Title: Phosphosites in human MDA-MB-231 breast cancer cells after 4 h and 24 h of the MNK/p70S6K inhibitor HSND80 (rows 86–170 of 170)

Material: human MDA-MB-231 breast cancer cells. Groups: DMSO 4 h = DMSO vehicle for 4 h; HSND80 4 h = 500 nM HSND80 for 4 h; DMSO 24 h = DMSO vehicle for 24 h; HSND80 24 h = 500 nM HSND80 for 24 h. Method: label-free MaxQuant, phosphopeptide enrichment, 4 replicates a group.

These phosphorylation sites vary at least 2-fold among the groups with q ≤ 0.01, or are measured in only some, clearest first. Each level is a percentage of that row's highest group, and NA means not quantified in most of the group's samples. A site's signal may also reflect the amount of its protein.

PPP2R3A S562 [Q06190] | DMSO 4 h = 100, HSND80 4 h = 50, DMSO 24 h = 92, HSND80 24 h = 40
NUCKS1 T179 [Q9H1E3] | DMSO 4 h = 100, HSND80 4 h = 77, DMSO 24 h = 85, HSND80 24 h = 38
SH3PXD2A S1056 [Q5TCZ1] | DMSO 4 h = 83, HSND80 4 h = 49, DMSO 24 h = 100, HSND80 24 h = 41
CEP170 S359 [Q5SW79] | DMSO 4 h = 31, HSND80 4 h = 40, DMSO 24 h = 60, HSND80 24 h = 100
PDCD4 S94 [Q53EL6] | DMSO 4 h = 30, HSND80 4 h = 34, DMSO 24 h = 44, HSND80 24 h = 100
ZC3HAV1 S378 [Q7Z2W4] | DMSO 4 h = 100, HSND80 4 h = 36, DMSO 24 h = 96, HSND80 24 h = 41
PEA15 S116 [Q15121] | DMSO 4 h = 46, HSND80 4 h = 100, DMSO 24 h = 36, HSND80 24 h = 89
TJP2 S130 [Q9UDY2] | DMSO 4 h = 100, HSND80 4 h = 92, DMSO 24 h = 72, HSND80 24 h = 35
ZYX S267 [Q15942] | DMSO 4 h = 100, HSND80 4 h = 67, DMSO 24 h = 91, HSND80 24 h = 41
PRRC2A S1219 [P48634] | DMSO 4 h = 100, HSND80 4 h = 59, DMSO 24 h = 81, HSND80 24 h = 42
STK39 T354 [Q9UEW8] | DMSO 4 h = 100, HSND80 4 h = 32, DMSO 24 h = 98, HSND80 24 h = NA
PRDM2 S1484 [Q13029] | DMSO 4 h = 100, HSND80 4 h = 78, DMSO 24 h = 81, HSND80 24 h = 37
EIF2AK2 S83 [P19525] | DMSO 4 h = 89, HSND80 4 h = 84, DMSO 24 h = 100, HSND80 24 h = 39
GPN1 S314 [Q9HCN4] | DMSO 4 h = 100, HSND80 4 h = 36, DMSO 24 h = 75, HSND80 24 h = NA
DAP S2 [P51397] | DMSO 4 h = 93, HSND80 4 h = 39, DMSO 24 h = 100, HSND80 24 h = NA
AHNAK S1452 [Q09666] | DMSO 4 h = 56, HSND80 4 h = 92, DMSO 24 h = 37, HSND80 24 h = 100
SYMPK S494 [Q92797] | DMSO 4 h = 100, HSND80 4 h = 89, DMSO 24 h = 29, HSND80 24 h = NA
ESF1 S198 [Q9H501] | DMSO 4 h = 100, HSND80 4 h = 100, DMSO 24 h = 68, HSND80 24 h = 38
TCOF1 S583 [Q13428] | DMSO 4 h = 100, HSND80 4 h = NA, DMSO 24 h = 57, HSND80 24 h = 32
HNRNPUL2 S228 [Q1KMD3] | DMSO 4 h = 36, HSND80 4 h = 42, DMSO 24 h = 58, HSND80 24 h = 100
RPRC1 T97 [D3DPS3] | DMSO 4 h = 100, HSND80 4 h = 39, DMSO 24 h = 50, HSND80 24 h = 30
ACACA S80 [Q13085] | DMSO 4 h = 68, HSND80 4 h = 38, DMSO 24 h = 100, HSND80 24 h = 83
FLNC S2598 [Q14315] | DMSO 4 h = 100, HSND80 4 h = 36, DMSO 24 h = 76, HSND80 24 h = 40
ACSS2 S30 [Q9NR19] | DMSO 4 h = 44, HSND80 4 h = 35, DMSO 24 h = 72, HSND80 24 h = 100
IRS1 S1078 [P35568] | DMSO 4 h = 60, HSND80 4 h = 30, DMSO 24 h = 100, HSND80 24 h = NA
TOP2B S1304 [A0A8V8TP20] | DMSO 4 h = NA, HSND80 4 h = 36, DMSO 24 h = 32, HSND80 24 h = 100
STK10 S438 [O94804] | DMSO 4 h = 100, HSND80 4 h = 46, DMSO 24 h = 91, HSND80 24 h = 45
HSPH1 S809 [Q92598] | DMSO 4 h = 100, HSND80 4 h = 64, DMSO 24 h = 95, HSND80 24 h = 40
SAFB S582 [Q15424] | DMSO 4 h = 41, HSND80 4 h = 33, DMSO 24 h = 62, HSND80 24 h = 100
VCPIP1 S1198 [Q96JH7] | DMSO 4 h = 31, HSND80 4 h = 44, DMSO 24 h = 70, HSND80 24 h = 100
DBN1 S142 [Q16643] | DMSO 4 h = 93, HSND80 4 h = 38, DMSO 24 h = 100, HSND80 24 h = 46
TOR4A S97 [Q9NXH8] | DMSO 4 h = 94, HSND80 4 h = 100, DMSO 24 h = 38, HSND80 24 h = 66
NPM1 S4 [P06748] | DMSO 4 h = 72, HSND80 4 h = 100, DMSO 24 h = 63, HSND80 24 h = 38
SCRIB S1448 [A0A0G2JNZ2] | DMSO 4 h = 97, HSND80 4 h = 35, DMSO 24 h = 100, HSND80 24 h = 63
LIMA1 S374 [Q9UHB6] | DMSO 4 h = 99, HSND80 4 h = 100, DMSO 24 h = 67, HSND80 24 h = 34
TRIM24 S1042 [O15164] | DMSO 4 h = 100, HSND80 4 h = 41, DMSO 24 h = 70, HSND80 24 h = 51
PCBP1 S173 [Q15365] | DMSO 4 h = 100, HSND80 4 h = 68, DMSO 24 h = 80, HSND80 24 h = 36
KIF18B S662 [Q86Y91] | DMSO 4 h = 100, HSND80 4 h = 92, DMSO 24 h = 35, HSND80 24 h = NA
ANLN S323 [Q9NQW6] | DMSO 4 h = 81, HSND80 4 h = 100, DMSO 24 h = 59, HSND80 24 h = 33
BCL2L12 S189 [Q9HB09] | DMSO 4 h = 90, HSND80 4 h = 97, DMSO 24 h = 100, HSND80 24 h = 42
TRIM47 S588 [Q96LD4] | DMSO 4 h = 100, HSND80 4 h = NA, DMSO 24 h = 92, HSND80 24 h = 35
CDYL S201 [Q9Y232] | DMSO 4 h = 100, HSND80 4 h = 88, DMSO 24 h = 98, HSND80 24 h = 36
PLEC S125 [Q15149] | DMSO 4 h = 100, HSND80 4 h = 91, DMSO 24 h = 66, HSND80 24 h = 38
MDC1 T1608 [Q14676] | DMSO 4 h = 38, HSND80 4 h = 61, DMSO 24 h = 52, HSND80 24 h = 100
UFD1 S247 [Q92890] | DMSO 4 h = 100, HSND80 4 h = 88, DMSO 24 h = 79, HSND80 24 h = 39
EIF3F S258 [O00303] | DMSO 4 h = 87, HSND80 4 h = 100, DMSO 24 h = 66, HSND80 24 h = 44
MSANTD3 S98 [Q96H12] | DMSO 4 h = 48, HSND80 4 h = 100, DMSO 24 h = 40, HSND80 24 h = NA
CDK12 S423 [Q9NYV4] | DMSO 4 h = 36, HSND80 4 h = 47, DMSO 24 h = 62, HSND80 24 h = 100
EAF1 S165 [Q96JC9] | DMSO 4 h = 76, HSND80 4 h = 42, DMSO 24 h = 43, HSND80 24 h = 100
CTNND1 S320 [O60716] | DMSO 4 h = 100, HSND80 4 h = NA, DMSO 24 h = 37, HSND80 24 h = NA
DNM1L S616 [O00429] | DMSO 4 h = 100, HSND80 4 h = 68, DMSO 24 h = 71, HSND80 24 h = 38
UBL7 S230 [Q96S82] | DMSO 4 h = 63, HSND80 4 h = 45, DMSO 24 h = 77, HSND80 24 h = 100
NUP188 S1709 [Q5SRE5] | DMSO 4 h = 100, HSND80 4 h = 73, DMSO 24 h = 84, HSND80 24 h = 40
ITGB4 S1474 [P16144] | DMSO 4 h = 100, HSND80 4 h = 46, DMSO 24 h = 58, HSND80 24 h = 39
GTPBP1 S24 [O00178] | DMSO 4 h = 98, HSND80 4 h = 44, DMSO 24 h = 100, HSND80 24 h = 54
SAFB S604 [Q15424] | DMSO 4 h = 52, HSND80 4 h = 44, DMSO 24 h = 52, HSND80 24 h = 100
NEDD4L S448 [Q96PU5] | DMSO 4 h = 100, HSND80 4 h = 81, DMSO 24 h = 80, HSND80 24 h = 46
DNAJC5 S10 [Q9H3Z4] | DMSO 4 h = 51, HSND80 4 h = 70, DMSO 24 h = 43, HSND80 24 h = 100
OSBPL3 S265 [Q9H4L5] | DMSO 4 h = 100, HSND80 4 h = 68, DMSO 24 h = 43, HSND80 24 h = 43
ARHGAP29 S559 [Q52LW3] | DMSO 4 h = 100, HSND80 4 h = 40, DMSO 24 h = 74, HSND80 24 h = NA
HDAC7 S155 [Q8WUI4] | DMSO 4 h = 57, HSND80 4 h = 47, DMSO 24 h = 100, HSND80 24 h = 88
AKAP10 S281 [O43572] | DMSO 4 h = 100, HSND80 4 h = 61, DMSO 24 h = 75, HSND80 24 h = 41
NFATC2 S757 [Q13469] | DMSO 4 h = 100, HSND80 4 h = 48, DMSO 24 h = 40, HSND80 24 h = NA
AMOTL2 S183 [Q9Y2J4] | DMSO 4 h = 42, HSND80 4 h = 100, DMSO 24 h = 100, HSND80 24 h = 95
GPN1 T308 [Q9HCN4] | DMSO 4 h = 100, HSND80 4 h = 42, DMSO 24 h = 65, HSND80 24 h = NA
RALY S135 [Q9UKM9] | DMSO 4 h = 52, HSND80 4 h = 45, DMSO 24 h = 81, HSND80 24 h = 100
RPRC1 S460 [D3DPS3] | DMSO 4 h = 71, HSND80 4 h = 100, DMSO 24 h = 66, HSND80 24 h = 40
SNTB2 S95 [Q13425] | DMSO 4 h = 68, HSND80 4 h = NA, DMSO 24 h = 100, HSND80 24 h = 42
KANK2 S540 [Q63ZY3] | DMSO 4 h = 98, HSND80 4 h = 66, DMSO 24 h = 45, HSND80 24 h = 100
ATXN2L S111 [Q8WWM7] | DMSO 4 h = 93, HSND80 4 h = 72, DMSO 24 h = 100, HSND80 24 h = 46
DCUN1D5 S9 [Q9BTE7] | DMSO 4 h = 100, HSND80 4 h = 47, DMSO 24 h = 78, HSND80 24 h = 64
CENPF S3054 [P49454] | DMSO 4 h = 100, HSND80 4 h = 69, DMSO 24 h = 92, HSND80 24 h = 47
DCAF1 S197 [Q9Y4B6] | DMSO 4 h = 79, HSND80 4 h = 100, DMSO 24 h = 79, HSND80 24 h = 50
HDAC7 S486 [Q8WUI4] | DMSO 4 h = 56, HSND80 4 h = 44, DMSO 24 h = 100, HSND80 24 h = 85
TJAP1 T422 [Q5JTD0] | DMSO 4 h = 73, HSND80 4 h = 51, DMSO 24 h = 100, HSND80 24 h = 48
FRMD6 T523 [Q96NE9] | DMSO 4 h = NA, HSND80 4 h = 100, DMSO 24 h = 58, HSND80 24 h = 45
RPP30 S251 [P78346] | DMSO 4 h = 100, HSND80 4 h = 49, DMSO 24 h = 83, HSND80 24 h = 52
EIF5B S135 [A0A087WUT6] | DMSO 4 h = 77, HSND80 4 h = 100, DMSO 24 h = 56, HSND80 24 h = 49
CDC6 S54 [Q99741] | DMSO 4 h = 100, HSND80 4 h = 73, DMSO 24 h = 48, HSND80 24 h = NA
EPS15L1 S229 [Q9UBC2] | DMSO 4 h = 100, HSND80 4 h = 58, DMSO 24 h = 79, HSND80 24 h = 48
PRRC2A S761 [P48634] | DMSO 4 h = 100, HSND80 4 h = 55, DMSO 24 h = 51, HSND80 24 h = 50
FLII S856 [Q13045] | DMSO 4 h = 47, HSND80 4 h = 54, DMSO 24 h = 100, HSND80 24 h = 64
TDP1 S61 [Q9NUW8] | DMSO 4 h = 74, HSND80 4 h = 100, DMSO 24 h = 71, HSND80 24 h = 48
KCTD3 S793 [Q9Y597] | DMSO 4 h = 86, HSND80 4 h = 61, DMSO 24 h = 100, HSND80 24 h = 50
RFC1 S156 [P35251] | DMSO 4 h = 100, HSND80 4 h = 96, DMSO 24 h = 88, HSND80 24 h = 50